# Proteome profiles of eight human triple-negative breast cancer cell lines [1-209 of 5453]

Eight human triple-negative breast cancer cell lines, chosen to represent transcriptional subtypes of the disease, were profiled for protein levels. The subtypes are basal-like (HCC1937, HCC1599, HCC2157, MDA-MB-468), mesenchymal (BT-549), mesenchymal stem-like (MDA-MB-231) and luminal androgen receptor (SUM185PE, MDA-MB-453). Protein came from the flow-through of a combined DNA/RNA extraction kit. The lines were grown in different media suited to each, so some differences may reflect culture conditions as well as cell identity.

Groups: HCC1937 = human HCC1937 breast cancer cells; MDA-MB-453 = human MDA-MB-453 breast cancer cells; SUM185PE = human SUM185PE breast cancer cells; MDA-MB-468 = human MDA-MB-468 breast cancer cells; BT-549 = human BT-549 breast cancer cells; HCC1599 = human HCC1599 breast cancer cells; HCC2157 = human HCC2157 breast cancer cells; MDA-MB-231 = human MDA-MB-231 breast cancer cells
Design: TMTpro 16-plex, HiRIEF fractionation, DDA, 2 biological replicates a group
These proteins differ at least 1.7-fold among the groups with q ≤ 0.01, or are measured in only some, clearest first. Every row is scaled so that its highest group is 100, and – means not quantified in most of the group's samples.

Gene	Description	HCC1937	MDA-MB-453	SUM185PE	MDA-MB-468	BT-549	HCC1599	HCC2157	MDA-MB-231
MAGEA4	Melanoma-associated antigen 4	1	1	100	15	1	1	1	1
PHLDA2	Pleckstrin homology-like domain family A member 2	11	10	7	100	6	7	4	15
NR2F1	COUP transcription factor 1	9	100	59	4	6	5	4	8
ZNF711	Zinc finger protein 711	5	57	17	5	6	100	4	5
DOCK2	Dedicator of cytokinesis protein 2	5	15	21	6	4	5	100	16
GJA1	Gap junction alpha-1 protein	7	7	6	5	100	6	6	7
CDKN1A	Cyclin-dependent kinase inhibitor 1	100	13	41	15	12	8	2	34
COL1A1	Collagen alpha-1(I) chain	8	8	6	5	100	8	7	7
EPB41L3	erythrocyte membrane protein band 4.1 like 3	6	5	100	7	6	11	7	6
PNMT	Phenylethanolamine N-methyltransferase	7	8	100	7	7	6	7	7
ALDH2	Aldehyde dehydrogenase, mitochondrial	9	8	7	29	11	100	6	32
MAGEA3	Melanoma-associated antigen 3	9	10	7	100	5	12	9	8
CES1	Liver carboxylesterase 1	8	8	6	100	7	7	7	7
EVI2B	Protein EVI2B	45	8	8	8	14	6	4	100
ARHGAP6	Rho GTPase-activating protein 6	8	7	100	8	10	8	8	7
GLS2	glutaminase 2	18	100	7	27	5	17	15	8
AGR2	Anterior gradient protein 2 homolog	8	14	100	6	6	6	6	8
FGFR3	Fibroblast growth factor receptor 3	14	8	100	8	9	8	8	7
THY1	Thy-1 cell surface antigen	9	8	8	7	100	9	8	9
COL1A2	Collagen alpha-2(I) chain	10	10	9	8	100	9	8	9
VSNL1	Visinin-like protein 1	9	8	9	9	7	100	7	8
PRUNE2	prune homolog 2 with BCH domain	11	8	12	12	100	11	7	8
CLCA2	Calcium-activated chloride channel regulator 2	8	100	9	8	8	8	8	8
CT45A2	Cancer/testis antigen family 45 member A2	8	7	100	8	8	7	7	9
F3	Tissue factor	38	8	10	25	8	8	7	100
KLK10	kallikrein related peptidase 10	100	9	11	10	7	7	8	9
SLC38A3	Sodium-coupled neutral amino acid transporter 3	9	13	8	12	8	9	100	7
ICAM2	intercellular adhesion molecule 2	100	9	7	8	7	6	8	29
NNMT	Nicotinamide N-methyltransferase	12	9	9	7	100	7	8	26
LDB3	LIM domain-binding protein 3	10	8	100	9	9	8	7	8
AGT	angiotensinogen	8	9	10	10	8	100	7	7
PPP1R14A	Protein phosphatase 1 regulatory subunit 14A	15	7	9	8	9	100	51	9
S100A1	Protein S100-A1	11	10	82	11	10	8	100	10
HSD11B2	11-beta-hydroxysteroid dehydrogenase type 2	9	8	100	9	9	10	10	9
EPDR1	Mammalian ependymin-related protein 1	100	8	14	9	9	33	9	99
TRIM29	tripartite motif containing 29	100	7	9	11	6	11	12	7
GCHFR	GTP cyclohydrolase 1 feedback regulatory protein	9	100	21	11	10	9	8	9
XAGE2	X antigen family member 2	12	13	11	100	11	12	8	10
CEND1	Cell cycle exit and neuronal differentiation protein 1	13	8	12	7	100	19	7	7
IGFBP7	Insulin-like growth factor-binding protein 7	12	7	6	8	47	8	6	100
MTARC2	Mitochondrial amidoxime reducing component 2	43	100	17	53	9	18	9	31
ACSS1	Acetyl-coenzyme A synthetase 2-like, mitochondrial	13	8	100	11	10	16	13	12
CAMK4	Calcium/calmodulin-dependent protein kinase type IV	9	8	9	9	100	9	8	12
ANXA10	Annexin A10	100	5	6	6	6	6	6	5
IRF7	Interferon regulatory factor 7	8	100	18	20	13	9	10	15
SNCG	Gamma-synuclein	10	8	100	9	9	9	9	9
ABAT	4-aminobutyrate aminotransferase, mitochondrial	72	100	20	19	11	9	12	13
AGR3	Anterior gradient protein 3	10	9	100	9	9	9	9	10
PRXL2A	Peroxiredoxin-like 2A	11	12	18	12	10	9	100	9
CYP4X1	Cytochrome P450 4X1	11	10	16	100	11	10	9	9
TMT1A	Thiol S-methyltransferase TMT1A	9	12	8	7	7	15	100	8
CRABP1	Cellular retinoic acid-binding protein 1	12	10	10	11	10	19	100	9
SERPINA10	Protein Z-dependent protease inhibitor	9	10	9	13	18	21	100	18
COL3A1	Collagen alpha-1(III) chain	11	11	10	10	100	11	11	10
DUSP9	Dual specificity protein phosphatase 9	18	6	21	10	9	18	100	7
SLC1A6	solute carrier family 1 member 6	13	13	9	100	13	10	10	10
ALPP	Alkaline phosphatase, placental type	100	12	11	22	12	10	9	11
MMRN2	Multimerin-2	11	9	100	11	11	10	11	10
KYNU	Kynureninase	11	10	10	100	23	9	10	16
FAM9C	family with sequence similarity 9 member C	9	9	100	8	10	10	10	8
NEBL	Nebulette	8	15	100	14	10	21	11	7
LY6K	Lymphocyte antigen 6K	12	11	10	15	100	9	12	12
NCAM1	neural cell adhesion molecule 1	11	10	10	10	100	14	10	10
IL1RN	Interleukin-1 receptor antagonist protein	100	7	8	28	7	8	7	11
SYT11	Synaptotagmin-11	10	11	13	11	100	11	13	13
PLTP	Phospholipid transfer protein	13	10	12	11	21	9	100	12
SERPINI1	Neuroserpin	18	11	100	9	27	13	14	12
ARL4C	ADP-ribosylation factor-like protein 4C	19	10	15	26	25	100	26	30
ATP6V1C2	V-type proton ATPase subunit C 2	15	9	100	19	12	28	13	11
NCCRP1	F-box only protein 50	33	9	8	100	9	9	9	11
CLIC6	Chloride intracellular channel protein 6	14	13	14	13	13	12	10	100
FBP1	Fructose-1,6-bisphosphatase 1	50	11	100	16	11	12	12	17
ACTL8	Actin-like protein 8	16	14	12	14	13	10	100	12
CDH2	Cadherin-2	12	16	12	10	100	10	10	11
FGFR4	fibroblast growth factor receptor 4	11	100	12	11	10	11	12	11
CLMP	CXADR-like membrane protein	17	10	12	10	100	12	12	14
ISLR2	Immunoglobulin superfamily containing leucine-rich repeat protein 2	14	11	12	11	100	11	13	10
FSD1	fibronectin type III and SPRY domain containing 1	14	14	37	11	100	26	11	11
SLC7A8	solute carrier family 7 member 8	11	100	9	10	10	10	7	11
FABP7	Fatty acid-binding protein, brain	13	11	14	11	11	100	87	12
EPB41L1	Band 4.1-like protein 1	100	12	69	77	5	34	22	23
SNCA	Alpha-synuclein	10	14	14	12	68	100	16	12
AKR1B10	Aldo-keto reductase family 1 member B10	17	8	8	100	8	9	8	11
DACH1	Dachshund homolog 1	12	100	12	14	13	36	10	13
LRRN1	Leucine-rich repeat neuronal protein 1	12	17	14	13	100	13	11	12
GSTP1	Glutathione S-transferase P	11	10	100	15	21	10	41	30
PROM1	Prominin-1	13	13	12	31	11	100	48	12
FGF2	Fibroblast growth factor 2	42	11	13	11	100	13	12	10
S100A9	Protein S100-A9	17	10	14	100	10	9	10	10
WNT11	Protein Wnt-11	13	9	12	9	9	19	100	11
PALM3	Paralemmin-3	100	9	9	11	19	9	7	9
HMGA2	high mobility group AT-hook 2	16	6	56	9	32	12	7	100
CALB1	Calbindin	100	12	12	12	12	12	12	11
SOX10	Transcription factor SOX-10	15	13	13	13	14	10	100	13
LAMC2	Laminin subunit gamma-2	100	11	13	17	14	14	12	32
BASP1	Brain acid soluble protein 1	42	8	9	7	100	10	7	32
MAGEA12	Melanoma-associated antigen 12	12	12	8	100	14	13	14	14
FLNC	Filamin-C	16	12	12	11	12	11	10	100
RBMS3	RNA binding motif single stranded interacting protein 3	20	9	10	10	50	13	6	100
ARMCX1	Armadillo repeat-containing X-linked protein 1	14	12	12	12	21	12	100	29
TPPP3	Tubulin polymerization-promoting protein family member 3	17	10	100	11	10	10	9	11
GGT1	Glutathione hydrolase 1 proenzyme	15	14	11	12	12	11	100	13
NMES1	Normal mucosa of esophagus-specific gene 1 protein	100	8	8	9	16	7	7	52
TFAP2B	Transcription factor AP-2-beta	11	100	14	12	12	12	13	11
CTHRC1	Collagen triple helix repeat-containing protein 1	11	11	13	11	30	100	21	11
CPN1	Carboxypeptidase N catalytic chain	14	13	12	11	13	18	100	10
TNFRSF1A	TNF receptor superfamily member 1A	16	11	15	11	100	12	12	17
SLC44A4	Choline transporter-like protein 4	10	12	100	8	8	9	7	10
NFIA	Nuclear factor 1 A-type	40	100	63	35	11	14	31	24
RASAL1	RasGAP-activating-like protein 1	26	16	100	12	11	23	23	13
TDO2	Tryptophan 2,3-dioxygenase	10	100	9	9	17	11	8	8
SOX6	Transcription factor SOX-6	11	11	11	11	13	21	100	11
ART3	Ecto-ADP-ribosyltransferase 3	15	12	12	14	13	80	100	12
CCN1	CCN family member 1	16	12	10	15	49	24	17	100
ANPEP	Aminopeptidase N	46	12	12	15	100	11	11	11
F13A1	Coagulation factor XIII A chain	11	13	11	14	16	21	100	15
CXCL5	C-X-C motif chemokine 5	16	13	16	13	100	12	10	16
S100A8	Protein S100-A8	16	9	15	100	9	9	9	10
ARL15	ADP-ribosylation factor-like protein 15	11	13	100	9	15	11	9	9
SLC38A2	Sodium-coupled neutral amino acid symporter 2	9	12	11	11	100	12	12	12
GDA	Guanine deaminase	17	14	14	39	11	100	13	14
NUDT11	Diphosphoinositol polyphosphate phosphohydrolase 3-beta	12	12	42	11	45	100	14	12
CD70	CD70 antigen	17	10	12	7	100	9	9	10
LOXL2	Lysyl oxidase homolog 2	15	11	12	13	100	11	12	23
LANCL2	LanC-like protein 2	14	12	12	100	14	12	14	15
LCORL	ligand dependent nuclear receptor corepressor like	18	11	100	15	14	32	20	20
OSMR	Oncostatin-M-specific receptor subunit beta	15	13	12	17	100	13	21	33
FILIP1L	Filamin A-interacting protein 1-like	13	10	11	11	11	10	7	100
SERPINE1	Plasminogen activator inhibitor 1	12	10	11	10	57	10	9	100
RGL3	Ral guanine nucleotide dissociation stimulator-like 3	12	100	55	41	10	11	11	14
STAC2	SH3 and cysteine-rich domain-containing protein 2	14	14	13	14	13	12	100	12
BCAS1	Breast carcinoma-amplified sequence 1	16	12	100	12	11	11	10	11
PCSK6	Proprotein convertase subtilisin/kexin type 6	17	15	14	15	12	17	100	13
EGFR	Epidermal growth factor receptor	16	13	12	100	22	12	12	21
LXN	Latexin	100	12	10	43	12	13	12	17
INA	Alpha-internexin	25	14	13	14	100	14	13	12
GPC4	Glypican-4	15	20	20	17	11	100	20	15
LRRC26	Leucine-rich repeat-containing protein 26	10	100	20	10	10	11	9	10
NES	Nestin	14	14	11	11	11	11	100	12
BCAT1	Branched-chain-amino-acid aminotransferase, cytosolic	16	12	100	11	25	13	13	40
LRP10	Low-density lipoprotein receptor-related protein 10	16	16	21	12	100	11	13	21
NPR3	Atrial natriuretic peptide receptor 3	15	14	13	12	12	100	15	11
CAVIN2	Caveolae-associated protein 2	43	13	12	12	17	12	10	100
CDA	Cytidine deaminase	100	11	17	12	12	13	12	89
TGFB3	Transforming growth factor beta-3 proprotein	13	100	38	14	14	14	12	13
AMPD3	adenosine monophosphate deaminase 3	27	10	34	26	9	15	21	100
PLEKHS1	Pleckstrin homology domain-containing family S member 1	12	45	54	22	12	44	100	18
CAPS	Calcyphosin	17	11	100	12	12	13	28	11
SERPINB9	Serpin B9	23	13	15	15	15	13	12	100
GPNMB	Transmembrane glycoprotein NMB	18	13	14	18	15	100	36	14
SYT5	Synaptotagmin-5	14	15	15	13	100	15	13	14
RBP7	Retinoid-binding protein 7	52	13	13	16	13	31	100	13
SMPDL3A	Cyclic GMP-AMP phosphodiesterase SMPDL3A	8	77	100	9	49	43	49	32
FSTL1	Follistatin-related protein 1	25	12	11	8	100	10	9	19
ST8SIA6	Alpha-2,8-sialyltransferase 8F	15	17	100	14	15	13	13	14
NRG1	Pro-neuregulin-1, membrane-bound isoform	16	12	13	11	100	14	14	16
CAST	calpastatin	26	12	100	35	22	19	8	35
JAK1	Tyrosine-protein kinase JAK1	11	13	12	18	100	14	15	24
CMBL	Carboxymethylenebutenolidase homolog	18	100	37	12	14	15	28	39
ACSL5	Long-chain-fatty-acid--CoA ligase 5	23	11	12	13	14	18	18	100
STARD10	START domain-containing protein 10	21	85	100	30	12	16	13	15
ADGRG6	Adhesion G-protein coupled receptor G6	17	12	100	21	19	28	15	20
COL15A1	collagen type XV alpha 1 chain	13	14	13	12	100	11	16	11
SYNM	Synemin	14	14	13	13	23	13	100	18
KIF26B	kinesin family member 26B	13	13	15	14	13	100	12	13
SPOCK1	Testican-1	35	16	100	18	57	17	8	9
CTTNBP2	Cortactin-binding protein 2	12	22	100	12	12	14	12	13
CYP27A1	Sterol 26-hydroxylase, mitochondrial	39	14	15	100	16	14	13	23
FCGRT	Fc fragment of IgG receptor and transporter	31	21	15	13	16	19	21	100
SLC6A15	solute carrier family 6 member 15	17	14	14	12	100	66	73	12
SERPINB5	Serpin B5	100	14	18	23	13	26	33	15
IGF2BP3	Insulin-like growth factor 2 mRNA-binding protein 3	42	16	17	29	52	100	14	48
GABARAPL1	GABA type A receptor associated protein like 1	95	8	82	100	45	20	15	33
PRR5L	Proline-rich protein 5-like	16	12	17	23	85	23	14	100
NCOA4	Nuclear receptor coactivator 4	21	14	14	16	100	14	16	18
ZNF444	Zinc finger protein 444	25	17	100	16	20	16	11	10
LIMCH1	LIM and calponin homology domains-containing protein 1	27	38	100	28	13	26	40	55
CNRIP1	CB1 cannabinoid receptor-interacting protein 1	15	13	13	12	100	13	22	13
THEM4	Acyl-coenzyme A thioesterase THEM4	15	14	15	28	16	100	41	30
MAP1LC3A	Microtubule-associated protein 1 light chain 3 alpha	15	16	15	13	100	16	17	42
IL6ST	Interleukin-6 receptor subunit beta	18	15	16	19	100	13	14	37
NCAM2	neural cell adhesion molecule 2	15	100	16	13	26	14	14	15
ACE2	angiotensin converting enzyme 2	100	14	14	20	12	12	19	14
ADD2	Beta-adducin	41	15	15	14	15	100	15	13
THEMIS2	Protein THEMIS2	23	14	16	17	27	100	18	24
SLC16A3	solute carrier family 16 member 3	25	11	13	14	12	12	10	100
EMB	embigin	100	19	22	10	47	26	9	16
SLC2A14	Solute carrier family 2, facilitated glucose transporter member 14	12	13	14	12	22	11	10	100
CCDC8	Coiled-coil domain-containing protein 8	17	12	16	9	13	9	6	100
ALPL	Alkaline phosphatase, tissue-nonspecific isozyme	17	15	15	16	14	100	13	15
KLHDC7B	kelch domain containing 7B	100	18	23	17	18	16	14	15
ARHGDIB	Rho GDP-dissociation inhibitor 2	26	14	100	36	13	12	17	25
TMOD1	Tropomodulin-1	24	10	17	100	10	13	16	11
S100A4	Protein S100-A4	15	10	22	21	12	13	10	100
SHISA2	Protein shisa-2 homolog	15	7	12	6	100	14	5	34
SUSD5	Sushi domain-containing protein 5	20	18	16	19	22	24	100	14
MINDY3	Ubiquitin carboxyl-terminal hydrolase MINDY-3	22	20	100	21	23	21	12	24
MAP2K6	Dual specificity mitogen-activated protein kinase kinase 6	20	15	28	14	14	29	100	15
MAP2	Microtubule-associated protein 2	18	14	23	22	27	100	14	15
ITM2B	Integral membrane protein 2B	18	28	16	14	100	17	12	22
KLRG2	Killer cell lectin-like receptor subfamily G member 2	35	69	49	23	12	43	100	15
RASSF4	Ras association domain-containing protein 4	22	12	17	16	18	15	100	39
ST6GALNAC2	Alpha-N-acetylgalactosaminide alpha-2,6-sialyltransferase 2	22	100	45	22	14	15	14	16
ADIRF	Adipogenesis regulatory factor	10	38	13	100	20	11	8	60
SORCS2	sortilin related VPS10 domain containing receptor 2	23	14	16	18	18	17	15	100
ZNF185	zinc finger protein 185 with LIM domain	100	25	58	93	16	21	13	68
PAPSS2	Bifunctional 3'-phosphoadenosine 5'-phosphosulfate synthase 2	17	15	100	26	18	20	60	30
HRH1	Histamine H1 receptor	18	17	16	17	100	15	14	30
FBLN2	Fibulin-2	17	8	72	9	100	9	10	9

BT-549, a mesenchymal line, has the highest levels of collagen I chains, THY1 and connexin 43 (GJA1), consistent with its fibroblast-like character. The secreted luminal-type protein AGR2 peaks in SUM185PE, a luminal androgen receptor line, and tissue factor (F3) is highest in MDA-MB-231. Cancer/testis antigens vary sharply between lines: MAGEA4 and CT45A2 peak in SUM185PE and MAGEA3 in MDA-MB-468.